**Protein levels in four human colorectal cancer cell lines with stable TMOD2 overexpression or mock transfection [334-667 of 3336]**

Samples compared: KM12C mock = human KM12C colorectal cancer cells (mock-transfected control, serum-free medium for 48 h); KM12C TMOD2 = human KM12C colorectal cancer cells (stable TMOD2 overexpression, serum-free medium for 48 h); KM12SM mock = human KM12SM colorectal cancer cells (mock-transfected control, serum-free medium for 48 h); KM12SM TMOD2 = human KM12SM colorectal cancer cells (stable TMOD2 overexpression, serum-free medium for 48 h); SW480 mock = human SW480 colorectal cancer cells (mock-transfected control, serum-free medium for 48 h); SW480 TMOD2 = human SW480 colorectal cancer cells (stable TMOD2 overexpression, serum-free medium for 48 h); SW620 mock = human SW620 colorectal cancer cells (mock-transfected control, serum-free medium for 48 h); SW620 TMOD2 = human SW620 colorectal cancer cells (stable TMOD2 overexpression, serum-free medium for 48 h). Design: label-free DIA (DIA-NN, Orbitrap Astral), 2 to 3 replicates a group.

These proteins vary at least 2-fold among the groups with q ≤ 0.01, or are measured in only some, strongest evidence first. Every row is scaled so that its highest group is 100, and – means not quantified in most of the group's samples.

gene	protein_name	KM12C mock	KM12C TMOD2	KM12SM mock	KM12SM TMOD2	SW480 mock	SW480 TMOD2	SW620 mock	SW620 TMOD2
RLBP1	Retinaldehyde-binding protein 1	10	–	–	–	100	76	–	–
CKB	Creatine kinase B-type	–	–	–	–	96	100	55	22
ECD	Protein ecdysoneless homolog	23	27	16	17	50	57	100	96
FLNB	Filamin-B	61	71	100	91	84	76	30	38
CAMK2D	Calcium/calmodulin-dependent protein kinase type II subunit delta	100	86	64	54	19	21	61	67
CMC2	COX assembly mitochondrial protein 2 homolog	47	74	78	70	30	21	88	100
LCK	Tyrosine-protein kinase Lck	13	–	100	35	8	13	79	65
CLMN	Calmin	92	100	67	58	11	13	20	8
RNASEH2B	Ribonuclease H2 subunit B	22	27	16	22	82	88	100	99
DSP	Desmoplakin	31	38	29	29	37	35	100	56
MAP2K6	Dual specificity mitogen-activated protein kinase kinase 6	99	100	58	70	–	–	13	10
CA13	Carbonic anhydrase 13	95	100	66	97	9	–	–	–
SEPTIN10	Septin-10	55	50	56	67	100	98	9	16
DOCK9	Dedicator of cytokinesis protein 9	23	27	27	36	100	89	21	18
RRM2	Ribonucleoside-diphosphate reductase subunit M2	38	45	40	26	98	100	66	79
CHDH	Choline dehydrogenase, mitochondrial	54	39	56	66	23	21	100	98
TXNRD1	Thioredoxin reductase 1, cytoplasmic	82	93	100	75	35	36	29	29
PCBD1	Pterin-4-alpha-carbinolamine dehydratase	29	62	45	45	27	28	100	88
TFAM	Transcription factor A, mitochondrial	35	25	28	32	40	43	100	97
SLC38A5	Sodium-coupled neutral amino acid transporter 5	–	–	22	30	70	83	100	95
GLB1	Beta-galactosidase	88	74	95	100	33	25	29	28
ERLIN2	Erlin-2	78	72	100	87	22	23	38	34
SCARB2	Lysosome membrane protein 2	99	100	82	55	31	26	44	37
MYADM	Myeloid-associated differentiation marker	8	12	10	–	100	83	55	47
CEBPZ	CCAAT/enhancer-binding protein zeta	35	43	31	24	100	100	62	71
PUS7	Pseudouridylate synthase 7 homolog	32	27	32	33	97	100	36	33
CYC1	Cytochrome c1, heme protein, mitochondrial	66	60	87	100	29	27	28	28
THEM6	Protein THEM6	72	66	99	100	26	29	42	43
PAPSS1	Bifunctional 3'-phosphoadenosine 5'-phosphosulfate synthase 1	100	95	76	59	34	36	26	28
HSPA1A/HSPA1B	Heat shock 70 kDa protein 1A	47	42	66	68	94	100	31	32
PLEK2	Pleckstrin-2	88	75	100	92	25	20	25	29
PGAM5	Serine/threonine-protein phosphatase PGAM5, mitochondrial	91	100	83	78	32	31	47	45
IQGAP2	Ras GTPase-activating-like protein IQGAP2	62	70	76	100	78	80	–	7
CTTN	Src substrate cortactin	100	86	68	97	28	31	71	68
MPC2	Mitochondrial pyruvate carrier 2	45	51	100	83	19	20	24	20
PTK2	Focal adhesion kinase 1	53	60	100	100	21	20	34	39
MYO15B	Unconventional myosin-XVB	–	–	–	–	8	–	76	100
ULBP2	UL16-binding protein 2	84	67	100	37	8	18	25	13
ANXA5	Annexin A5	68	49	100	55	34	35	31	29
PDK3	[Pyruvate dehydrogenase (acetyl-transferring)] kinase isozyme 3, mitochondrial	62	57	75	100	24	16	30	33
ACTN1	Alpha-actinin-1	32	27	28	30	100	96	49	75
GALM	Galactose mutarotase	100	96	54	60	61	74	19	30
ANKRD22	Ankyrin repeat domain-containing protein 22	48	30	100	71	–	–	10	10
MCCC1	Methylcrotonoyl-CoA carboxylase subunit alpha, mitochondrial	74	82	100	87	55	52	26	26
DHRS1	Dehydrogenase/reductase SDR family member 1	60	57	81	100	21	21	33	25
LGALS4	Galectin-4	39	61	100	19	–	–	–	–
SKIC3	Superkiller complex protein 3	29	27	21	27	88	96	98	100
GLS	Glutaminase kidney isoform, mitochondrial	67	55	39	24	100	100	62	74
P4HA2	Prolyl 4-hydroxylase subunit alpha-2	48	46	17	16	94	100	20	22
S100A11	Protein S100-A11	41	41	89	59	100	88	29	40
TMEM135	Transmembrane protein 135	100	70	61	87	27	15	9	14
ITGA6	Integrin alpha-6	100	92	81	30	31	35	37	48
OSBPL3	Oxysterol-binding protein-related protein 3	28	26	33	29	100	94	68	54
ACAA2	3-ketoacyl-CoA thiolase, mitochondrial	46	47	27	47	96	91	86	100
NUTF2	Nuclear transport factor 2	35	37	47	55	24	23	100	92
SMC4	Structural maintenance of chromosomes protein 4	28	28	40	37	100	98	44	58
ITPR2	Inositol 1,4,5-trisphosphate-gated calcium channel ITPR2	7	7	13	16	18	32	100	34
GPD1L	Glycerol-3-phosphate dehydrogenase 1-like protein	88	85	66	100	65	74	24	31
LIPA	Lysosomal acid lipase/cholesteryl ester hydrolase	52	76	95	100	10	28	56	57
MACROD1	ADP-ribose glycohydrolase MACROD1	45	42	24	27	68	65	95	100
NBEAL2	Neurobeachin-like protein 2	100	100	85	90	13	16	19	18
GFUS	GDP-L-fucose synthase	67	55	87	100	25	29	38	34
TERF2IP	Telomeric repeat-binding factor 2-interacting protein 1	20	31	30	26	41	41	100	75
FABP6	Gastrotropin	100	38	19	12	–	–	9	16
EHHADH	Peroxisomal bifunctional enzyme	100	84	64	84	55	55	19	23
RBMX	RNA-binding motif protein, X chromosome	26	45	31	30	47	98	100	85
EPCAM	Epithelial cell adhesion molecule	84	80	100	85	46	38	30	32
GOT1	Aspartate aminotransferase, cytoplasmic	100	93	94	69	42	48	32	32
PBK	Lymphokine-activated killer T-cell-originated protein kinase	42	49	100	60	43	46	22	36
SLK	STE20-like serine/threonine-protein kinase	100	98	90	74	33	34	30	36
PDXDC1	Pyridoxal-dependent decarboxylase domain-containing protein 1	84	86	100	96	26	28	42	32
PPP3CA	Protein phosphatase 3 catalytic subunit alpha	100	81	74	62	55	58	28	23
KPNA2	Importin subunit alpha-1	44	49	37	28	100	86	63	78
PTGR3	Prostaglandin reductase 3	48	38	65	100	15	15	23	19
NFKB2	Nuclear factor NF-kappa-B p100 subunit	98	86	82	66	90	100	25	22
POLA2	DNA polymerase alpha subunit B	31	30	29	27	68	76	91	100
OCLN	Occludin	48	53	67	100	52	51	22	17
NAGK	N-acetyl-D-glucosamine kinase	49	35	32	20	100	88	61	64
SLC25A11	Mitochondrial 2-oxoglutarate/malate carrier protein	93	96	100	76	34	29	47	56
TMTC3	Protein O-mannosyl-transferase TMTC3	67	76	100	75	27	28	23	18
HSPA2	Heat shock-related 70 kDa protein 2	23	12	17	7	74	99	68	100
SERPINB1	Leukocyte elastase inhibitor	82	60	100	57	29	27	46	57
LAMB1	Laminin subunit beta-1	71	72	100	73	20	26	25	23
ELMO3	Engulfment and cell motility protein 3	77	78	95	100	20	16	–	–
ANO1	Anoctamin-1	58	44	21	25	74	100	48	68
MCM3	DNA replication licensing factor MCM3	42	40	32	51	95	100	60	67
HMGA1	High mobility group protein HMG-I/HMG-Y	25	12	46	11	88	100	93	80
FAM114A1	Protein NOXP20	91	100	91	51	25	36	11	12
SLC5A3	Sodium/myo-inositol cotransporter	14	15	10	–	100	82	26	35
NSUN2	RNA cytosine C(5)-methyltransferase NSUN2	56	33	44	34	80	80	100	98
ORC5	Origin recognition complex subunit 5	17	27	36	34	100	81	49	47
SLC25A3	Solute carrier family 25 member 3	100	97	80	83	36	32	40	39
IVNS1ABP	Influenza virus NS1A-binding protein	83	76	100	35	22	14	41	63
FHL2	Four and a half LIM domains protein 2	28	26	27	32	100	96	37	31
NNT	NAD(P) transhydrogenase, mitochondrial	84	57	71	80	30	35	86	100
LMO7	LIM domain only protein 7	53	66	82	69	27	27	100	92
IGF2R	Cation-independent mannose-6-phosphate receptor	13	11	12	9	97	95	100	58
DHRS7	Dehydrogenase/reductase SDR family member 7	95	100	80	72	23	29	46	50
EIF4G2	Eukaryotic translation initiation factor 4 gamma 2	32	38	46	51	91	88	94	100
ERMP1	Endoplasmic reticulum metallopeptidase 1	61	60	100	82	24	33	45	37
NT5E	5'-nucleotidase	52	35	50	40	100	98	14	–
NCAPH	Condensin complex subunit 2	23	23	37	30	95	100	46	58
UQCRQ	Cytochrome b-c1 complex subunit 8	74	72	76	100	33	30	32	34
DPP7	Dipeptidyl peptidase 2	31	29	27	13	77	100	58	33
ROCK2	Rho-associated protein kinase 2	47	38	35	34	93	100	24	59
COX15	Heme A synthase COX15	52	58	100	92	16	24	30	27
XPOT	Exportin-T	31	36	26	30	86	78	100	93
WDR1	WD repeat-containing protein 1	100	89	53	31	41	35	48	55
INPP1	Inositol polyphosphate 1-phosphatase	100	56	72	48	20	20	41	39
INCENP	Inner centromere protein	22	28	44	24	85	100	60	85
CTSB	Cathepsin B	100	85	86	51	71	51	28	26
RGS10	Regulator of G-protein signaling 10	79	100	58	63	60	52	13	9
NSFL1C	NSFL1 cofactor p47	33	48	33	27	93	100	99	84
S100A10	Protein S100-A10	19	22	28	14	77	100	55	58
NAPRT	Nicotinate phosphoribosyltransferase	78	62	46	89	91	100	21	47
POLA1	DNA polymerase alpha catalytic subunit	23	23	29	34	78	77	88	100
ACADM	Medium-chain specific acyl-CoA dehydrogenase, mitochondrial	100	81	60	50	30	33	52	55
SH3KBP1	SH3 domain-containing kinase-binding protein 1	33	35	34	27	100	94	67	77
PLS1	Plastin-1	77	90	100	74	33	29	41	47
BCL2L1	Bcl-2-like protein 1	45	39	24	19	100	81	65	76
DNAJB6	DnaJ homolog subfamily B member 6	24	26	29	26	100	97	43	55
LZTFL1	Leucine zipper transcription factor-like protein 1	23	19	51	77	100	78	28	20
MVK	Mevalonate kinase	82	71	49	100	18	20	24	23
CBR1	Carbonyl reductase [NADPH] 1	84	73	37	82	100	93	31	31
CISD1	CDGSH iron-sulfur domain-containing protein 1	63	64	80	100	17	28	59	68
SLC25A24	Mitochondrial adenyl nucleotide antiporter SLC25A24	87	100	90	71	39	44	31	36
SLC12A7	Solute carrier family 12 member 7	34	22	26	20	24	21	69	100
TNC	Tenascin	14	32	25	16	19	9	100	84
FADS1	Acyl-CoA (8-3)-desaturase	15	20	11	15	89	100	47	66
NT5DC3	5'-nucleotidase domain-containing protein 3	40	35	95	100	22	24	39	53
TKT	Transketolase	85	73	70	100	61	60	35	34
PLGRKT	Plasminogen receptor (KT)	100	86	50	79	16	18	60	20
LAD1	Ladinin-1	60	63	51	27	42	38	96	100
SRGAP2	SLIT-ROBO Rho GTPase-activating protein 2	23	20	33	28	100	94	18	25
GALNT12	Polypeptide N-acetylgalactosaminyltransferase 12	100	77	44	47	17	17	12	15
ACTN4	Alpha-actinin-4	43	48	35	36	100	93	35	45
GAK	Cyclin-G-associated kinase	94	100	69	52	25	26	43	39
SHMT1	Serine hydroxymethyltransferase, cytosolic	70	82	89	100	54	53	23	26
HADH	Hydroxyacyl-coenzyme A dehydrogenase, mitochondrial	100	87	70	60	41	36	29	31
ALDH6A1	Methylmalonate-semialdehyde/malonate-semialdehyde dehydrogenase [acylating], mitochondrial	98	77	61	100	55	75	29	36
TXNDC9	Thioredoxin domain-containing protein 9	28	30	22	26	93	100	73	76
PHLDB1	Pleckstrin homology-like domain family B member 1	35	5	27	6	84	100	41	68
KRT19	Keratin, type I cytoskeletal 19	100	85	50	35	43	40	68	82
DCBLD2	Discoidin, CUB and LCCL domain-containing protein 2	20	23	31	14	100	67	75	92
EPB41L2	Band 4.1-like protein 2	73	75	100	80	40	36	44	31
EIF4A2	Eukaryotic initiation factor 4A-II	84	100	57	58	35	31	26	32
DDX19A	ATP-dependent RNA helicase DDX19A	41	40	48	46	32	34	92	100
MLKL	Mixed lineage kinase domain-like protein	47	53	62	100	24	27	45	53
PSIP1	PC4 and SFRS1-interacting protein	23	21	100	54	67	77	55	42
CBR3	Carbonyl reductase [NADPH] 3	16	14	14	23	72	100	–	–
SPOUT1	28S rRNA (uridine-N(3))-methyltransferase	25	29	20	17	100	80	52	75
GALNT4	Polypeptide N-acetylgalactosaminyltransferase 4	69	100	84	100	10	10	5	5
SEC24D	Protein transport protein Sec24D	82	100	82	70	28	20	24	19
DENND4C	DENN domain-containing protein 4C	31	36	100	83	37	41	29	21
CSTB	Cystatin-B	58	100	29	60	23	29	22	17
RNASEH2A	Ribonuclease H2 subunit A	31	30	22	33	93	83	99	100
OTUD5	OTU domain-containing protein 5	48	56	32	10	97	100	98	97
RRM1	Ribonucleoside-diphosphate reductase large subunit	30	38	38	46	68	55	71	100
FBP1	Fructose-1,6-bisphosphatase 1	10	11	71	100	8	8	6	8
TP53	Cellular tumor antigen p53	30	22	29	43	83	86	100	97
TTK	Dual specificity protein kinase TTK	19	23	21	12	93	100	40	50
LARP4B	La-related protein 4B	81	76	100	86	28	26	71	67
TMT1A	Thiol S-methyltransferase TMT1A	14	15	16	7	–	6	53	100
CD151	CD151 antigen	48	39	19	18	77	72	97	100
L1CAM	Neural cell adhesion molecule L1	–	–	4	8	83	100	22	68
SMC2	Structural maintenance of chromosomes protein 2	30	34	47	46	100	97	55	73
AKAP12	A-kinase anchor protein 12	–	–	23	11	63	66	100	84
ILK	Scaffold protein ILK	47	36	29	35	98	100	67	69
FAS	Tumor necrosis factor receptor superfamily member 6	58	60	84	100	80	80	–	13
CDC20	Cell division cycle protein 20 homolog	57	83	45	12	90	100	58	99
CAVIN1	Caveolae-associated protein 1	25	26	23	67	48	58	66	100
KIF13B	Kinesin-like protein KIF13B	67	66	96	100	23	29	45	42
ARHGAP4	Rho GTPase-activating protein 4	69	61	19	28	36	44	42	100
ERP29	Endoplasmic reticulum resident protein 29	85	100	99	82	33	30	46	45
LIMS1	LIM and senescent cell antigen-like-containing domain protein 1	28	24	16	31	98	100	38	50
AK3	GTP:AMP phosphotransferase AK3, mitochondrial	66	54	77	75	100	96	39	27
SRI	Sorcin	50	68	48	100	60	57	19	25
HMGCS1	Hydroxymethylglutaryl-CoA synthase, cytoplasmic	100	79	33	58	29	35	67	52
PRKAR1A	cAMP-dependent protein kinase type I-alpha regulatory subunit	41	43	25	30	54	55	76	100
DTX3L	E3 ubiquitin-protein ligase DTX3L	50	100	37	38	19	16	25	32
ANK3	Ankyrin-3	100	81	62	83	17	19	54	33
EPS8L2	Epidermal growth factor receptor kinase substrate 8-like protein 2	17	20	11	16	87	96	70	100
TEX264	Testis-expressed protein 264	100	90	61	50	32	35	32	28
SH2D4A	SH2 domain-containing protein 4A	52	44	33	58	100	100	21	31
BAG1	BAG family molecular chaperone regulator 1	90	79	100	74	17	23	42	62
GNB1L	Guanine nucleotide-binding protein subunit beta-like protein 1	36	34	18	20	56	59	77	100
STBD1	Starch-binding domain-containing protein 1	85	100	63	70	5	31	49	–
BAX	Apoptosis regulator BAX	–	–	–	14	92	100	77	73
NDC80	Kinetochore protein NDC80 homolog	18	17	34	28	76	100	35	49
COQ7	NADPH-dependent 3-demethoxyubiquinone 3-hydroxylase, mitochondrial	91	96	74	100	26	22	44	42
JUP	Junction plakoglobin	59	52	96	100	31	28	35	27
RTKN	Rhotekin	37	27	16	19	100	81	49	54
LRPAP1	Alpha-2-macroglobulin receptor-associated protein	84	100	47	17	51	57	84	88
QARS1	Glutamine--tRNA ligase	97	100	68	72	54	53	32	37
RAD51C	DNA repair protein RAD51 homolog 3	33	39	24	15	100	94	65	76
SAE1	SUMO-activating enzyme subunit 1	39	36	30	38	92	100	75	69
COX6C	Cytochrome c oxidase subunit 6C	100	83	61	100	38	31	53	60
VDAC3	Non-selective voltage-gated ion channel VDAC3	70	79	100	96	41	31	47	51
TCOF1	Treacle protein	28	33	46	45	92	100	61	41
PSAP	Prosaposin	70	90	100	100	53	40	40	25
GNL3L	Guanine nucleotide-binding protein-like 3-like protein	51	55	24	29	68	67	100	94
CTPS1	CTP synthase 1	52	51	47	33	72	65	95	100
MMUT	Methylmalonyl-CoA mutase, mitochondrial	79	70	70	100	25	29	25	37
HP1BP3	Heterochromatin protein 1-binding protein 3	100	87	94	94	34	40	44	44
THOC1	THO complex subunit 1	27	32	53	37	74	100	75	76
PLAAT3	Phospholipase A and acyltransferase 3	87	100	83	87	13	21	12	23
SHTN1	Shootin-1	54	40	60	59	24	29	100	82
SUPT16H	FACT complex subunit SPT16	29	40	60	100	47	41	28	32
DUT	Deoxyuridine 5'-triphosphate nucleotidohydrolase, mitochondrial	31	38	53	72	84	83	83	100
DDX24	ATP-dependent RNA helicase DDX24	28	32	30	29	94	100	45	50
ERGIC1	Endoplasmic reticulum-Golgi intermediate compartment protein 1	100	72	74	96	31	36	39	39
WASL	Actin nucleation-promoting factor WASL	69	79	87	79	100	94	23	21
PTTG1IP	Pituitary tumor-transforming gene 1 protein-interacting protein	48	34	20	28	100	85	40	59
SYT1	Synaptotagmin-1	7	–	–	–	12	8	99	100
FKBP9	Peptidyl-prolyl cis-trans isomerase FKBP9	81	62	77	98	34	33	100	78
BCAP29	B-cell receptor-associated protein 29	24	25	28	28	84	100	26	30
ASS1	Argininosuccinate synthase	80	86	39	63	89	100	36	43
ATP13A1	Endoplasmic reticulum transmembrane helix translocase	91	95	93	100	29	42	72	64
LONP1	Lon protease homolog, mitochondrial	100	93	49	82	39	37	39	37
RBM3	RNA-binding protein 3	73	78	55	84	31	43	81	100
GSTT2/GSTT2B	Glutathione S-transferase theta-2	100	81	60	39	5	8	13	–
UAP1L1	UDP-N-acetylhexosamine pyrophosphorylase-like protein 1	50	49	18	44	100	97	31	35
PINX1	PIN2/TERF1-interacting telomerase inhibitor 1	60	65	100	74	29	26	54	64
SFN	14-3-3 protein sigma	61	64	100	81	98	89	33	43
BAZ1B	Tyrosine-protein kinase BAZ1B	30	36	64	39	82	100	30	47
USP14	Ubiquitin carboxyl-terminal hydrolase 14	35	34	35	41	89	100	74	72
DDAH1	N(G),N(G)-dimethylarginine dimethylaminohydrolase 1	100	100	73	74	29	32	29	28
TTYH3	Protein tweety homolog 3	49	48	18	16	22	24	100	57
CYP51A1	Lanosterol 14-alpha demethylase	58	56	46	100	46	64	27	29
AARS1	Alanine--tRNA ligase, cytoplasmic	52	56	72	88	39	37	100	99
ACADS	Short-chain specific acyl-CoA dehydrogenase, mitochondrial	87	100	38	42	17	17	14	19
TJP1	Tight junction protein 1	30	32	33	40	90	100	36	37
GALE	UDP-glucose 4-epimerase	72	74	100	73	37	41	30	40
MYO6	Unconventional myosin-VI	50	51	92	100	29	29	66	70
PSPH	Phosphoserine phosphatase	42	32	70	74	58	54	97	100
PDLIM7	PDZ and LIM domain protein 7	18	18	17	11	100	99	27	27
AP1S2	AP-1 complex subunit sigma-2	22	18	26	45	43	65	100	96
MKI67	Proliferation marker protein Ki-67	32	39	100	36	77	93	53	66
KARS1	Lysine--tRNA ligase	41	42	56	50	39	36	100	93
MRI1	Methylthioribose-1-phosphate isomerase	54	48	42	43	31	27	89	100
ANLN	Anillin	47	50	54	32	95	100	52	48
CLYBL	Citramalyl-CoA lyase, mitochondrial	100	74	30	29	31	20	89	93
FCSK	L-fucose kinase	49	44	57	100	24	16	35	34
PCNA	Proliferating cell nuclear antigen	36	39	40	42	100	95	65	79
PEBP1	Phosphatidylethanolamine-binding protein 1	66	81	76	100	31	34	50	47
HPDL	4-hydroxyphenylpyruvate dioxygenase-like protein	50	78	62	23	36	36	100	86
LMAN1	Protein ERGIC-53	67	78	100	59	34	35	39	37
RTF2	Replication termination factor 2	76	82	31	25	100	90	97	92
CPT2	Carnitine O-palmitoyltransferase 2, mitochondrial	100	80	79	73	32	31	43	48
SYAP1	Synapse-associated protein 1	26	54	27	24	56	61	100	70
SCRN2	Secernin-2	30	22	42	29	97	100	74	88
NXN	Nucleoredoxin	26	24	41	33	76	100	65	53
SNX8	Sorting nexin-8	28	30	31	36	90	100	18	21
CLN5	Bis(monoacylglycero)phosphate synthase CLN5	55	61	76	51	16	36	100	70
KCNK1	Potassium channel subfamily K member 1	71	66	100	66	–	7	–	30
SRPRB	Signal recognition particle receptor subunit beta	40	37	35	30	100	87	75	67
FRK	Tyrosine-protein kinase FRK	73	100	61	71	–	–	23	16
HACL1	2-hydroxyacyl-CoA lyase 1	60	62	93	100	41	47	20	21
KHDRBS3	KH domain-containing, RNA-binding, signal transduction-associated protein 3	64	48	86	100	43	35	12	–
VAMP8	Vesicle-associated membrane protein 8	37	45	21	25	75	100	42	36
LPCAT4	Lysophospholipid acyltransferase LPCAT4	62	57	100	94	13	17	31	47
MOSPD1	Motile sperm domain-containing protein 1	9	–	–	17	100	96	47	48
GLTP	Glycolipid transfer protein	100	76	76	68	25	30	36	43
EHF	ETS homologous factor	98	100	55	84	8	15	22	25
PLAUR	Urokinase plasminogen activator surface receptor	39	24	42	20	100	84	16	9
SLC25A20	Mitochondrial carnitine/acylcarnitine carrier protein	84	100	54	46	31	26	64	59
YLPM1	YLP motif-containing protein 1	24	38	49	47	76	100	76	79
ECHDC1	Ethylmalonyl-CoA decarboxylase	72	76	100	100	29	31	75	56
AGL	Glycogen debranching enzyme	100	94	69	27	47	55	61	64
PTPN2	Tyrosine-protein phosphatase non-receptor type 2	23	20	28	25	91	100	58	69
CTBP2	C-terminal-binding protein 2	94	82	97	100	28	36	63	59
PHLDB2	Pleckstrin homology-like domain family B member 2	–	7	30	–	94	100	–	–
MARCKSL1	MARCKS-related protein	66	49	77	72	19	25	100	80
ORC2	Origin recognition complex subunit 2	22	27	49	43	90	100	54	52
OGDH	2-oxoglutarate dehydrogenase complex component E1	100	80	86	81	50	49	52	38
NIPSNAP1	Protein NipSnap homolog 1	100	85	72	96	17	27	44	65
MT-CO2	Cytochrome c oxidase subunit 2	82	71	41	100	43	22	59	68
FAR1	Fatty acyl-CoA reductase 1	38	32	33	26	97	100	73	97
CD47	Leukocyte surface antigen CD47	53	58	66	100	26	29	14	24
DDT	D-dopachrome decarboxylase	83	100	54	44	19	16	19	17
PRDX3	Thioredoxin-dependent peroxide reductase, mitochondrial	66	100	73	80	32	48	96	84
IQGAP1	Ras GTPase-activating-like protein IQGAP1	100	94	76	87	44	47	40	42
MAPRE2	Microtubule-associated protein RP/EB family member 2	100	87	98	98	30	22	47	54
ZPR1	Zinc finger protein ZPR1	31	45	27	34	66	64	100	68
EEF1B2	Elongation factor 1-beta	40	94	34	31	91	100	84	59
SRPRA	Signal recognition particle receptor subunit alpha	58	54	42	30	100	94	64	77
DLGAP5	Disks large-associated protein 5	30	31	61	23	93	100	83	98
OPLAH	5-oxoprolinase	100	80	35	49	25	31	19	17
RHOB	Rho-related GTP-binding protein RhoB	12	12	16	9	100	53	18	19
VPS4A	Vacuolar protein sorting-associated protein 4A	43	36	41	40	22	22	98	100
RNF113A	E3 ubiquitin-protein ligase RNF113A	25	32	26	24	100	92	83	82
BLVRA	Biliverdin reductase A	30	26	27	33	83	100	30	35
CARS2	Probable cysteine--tRNA ligase, mitochondrial	37	29	29	50	52	40	100	99
LLGL1	Lethal(2) giant larvae protein homolog 1	100	76	74	92	65	89	21	27
GCLC	Glutamate--cysteine ligase catalytic subunit	79	90	100	69	28	31	55	56
HEXB	Beta-hexosaminidase subunit beta	49	70	100	60	48	55	39	33
MAP1B	Microtubule-associated protein 1B	–	–	–	–	77	100	52	21
ALDOA	Fructose-bisphosphate aldolase A	100	100	89	78	54	50	43	40
IPO5	Importin-5	37	37	34	32	81	74	100	91
HIP1	Huntingtin-interacting protein 1	24	27	24	24	89	100	41	45
SCRIB	Protein scribble homolog	38	33	99	100	52	49	42	47
PAK2	Serine/threonine-protein kinase PAK 2	70	59	38	37	96	80	91	100
CAPN2	Calpain-2 catalytic subunit	95	64	51	36	100	98	74	96
GNA13	Guanine nucleotide-binding protein subunit alpha-13	31	33	22	25	58	68	100	90
CYBA	Cytochrome b-245 light chain	90	100	44	41	53	52	18	24
GOPC	Golgi-associated PDZ and coiled-coil motif-containing protein	84	82	81	100	36	30	60	52
MAPK13	Mitogen-activated protein kinase 13	46	31	29	27	100	99	94	89
COQ8A	Atypical kinase COQ8A, mitochondrial	74	83	100	89	33	32	24	26
H6PD	GDH/6PGL endoplasmic bifunctional protein	54	43	28	21	38	44	100	86
SCAMP2	Secretory carrier-associated membrane protein 2	91	100	52	50	56	57	33	25
COQ5	2-methoxy-6-polyprenyl-1,4-benzoquinol methylase, mitochondrial	89	100	82	90	19	18	38	35
SNX9	Sorting nexin-9	29	27	45	33	100	84	59	49
MTUS1	Microtubule-associated tumor suppressor 1	86	100	95	92	22	21	21	–
PSPC1	Paraspeckle component 1	100	99	90	96	36	36	52	38
GALNT7	N-acetylgalactosaminyltransferase 7	59	61	100	87	35	31	92	90
SOD2	Superoxide dismutase [Mn], mitochondrial	74	100	72	94	39	32	45	31
AKR1C3	Aldo-keto reductase family 1 member C3	30	48	96	45	–	–	100	99
TUBB6	Tubulin beta-6 chain	7	7	6	9	82	100	10	8
NOL11	Nucleolar protein 11	38	52	35	28	97	85	100	68
ATP5MG	ATP synthase F(0) complex subunit g, mitochondrial	100	89	68	86	41	36	51	52
TFRC	Transferrin receptor protein 1	68	84	45	38	100	79	61	64
PKP2	Plakophilin-2	68	66	74	100	34	35	47	39
NPTN	Neuroplastin	100	92	56	58	27	34	32	29
HID1	Protein HID1	100	97	91	97	25	21	51	32
PRKCA	Protein kinase C alpha type	39	75	36	20	29	34	100	77
TLE3	Transducin-like enhancer protein 3	45	36	32	48	100	99	57	70
CYRIB	CYFIP-related Rac1 interactor B	42	45	100	91	28	29	40	41
RAB3A	Ras-related protein Rab-3A	100	88	98	61	–	–	–	9
CHEK1	Serine/threonine-protein kinase Chk1	30	35	28	27	62	61	83	100
CHMP2B	Charged multivesicular body protein 2b	67	62	100	95	62	47	33	28
TRIM16	Tripartite motif-containing protein 16	27	23	25	20	87	100	12	10
CTNNB1	Catenin beta-1	41	35	41	51	69	100	47	38
ADA	Adenosine deaminase	21	39	–	–	39	42	100	83
SKIC2	Superkiller complex protein 2	24	29	22	21	83	100	91	94